Serum amino acids and amines in Apc Min/+ mice fed chow with pork, sausage or nitrite-cured frankfurter

Female Apc Min/+ mice carry a truncating mutation in the Apc tumour suppressor and spontaneously develop many intestinal adenomas, making them a model of inherited colorectal cancer. For eight weeks, groups of these mice ate plain AIN76 chow or chow in which 15% was replaced by freeze-dried minced pork, nitrite-free pork sausage, or a nitrite-cured pork frankfurter. Fasting serum taken at the end was analysed with a targeted kit that measures amino acids, biogenic amines and related small molecules. Sodium nitrite is the curing salt used in processed meats and has been linked to colorectal cancer risk.

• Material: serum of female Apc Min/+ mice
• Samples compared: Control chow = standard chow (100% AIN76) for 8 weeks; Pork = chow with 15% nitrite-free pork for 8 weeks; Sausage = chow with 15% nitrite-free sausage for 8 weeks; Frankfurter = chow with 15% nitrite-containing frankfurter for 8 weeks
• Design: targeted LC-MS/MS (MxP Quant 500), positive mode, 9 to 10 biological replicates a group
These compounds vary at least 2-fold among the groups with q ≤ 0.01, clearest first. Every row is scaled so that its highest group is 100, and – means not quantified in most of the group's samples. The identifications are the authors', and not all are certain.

name,Control chow,Pork,Sausage,Frankfurter
1-Methylhistidine,40,74,95,100
trans-4-Hydroxyproline,35,82,89,100
3-Methylhistidine,47,66,90,100
Homoarginine,72,46,59,100
TMAO,49,51,56,100

1-Methylhistidine, 3-methylhistidine and trans-4-hydroxyproline are lowest with plain chow and rise in all meat-fed groups, peaking with frankfurter. This fits their known dietary origins: 1-methylhistidine comes from the meat dipeptide anserine, 3-methylhistidine from muscle proteins, and hydroxyproline from collagen. TMAO is similar across chow, pork and sausage but about twice as high with frankfurter; note that frankfurter differs from the nitrite-free sausage in recipe and processing as well as in nitrite.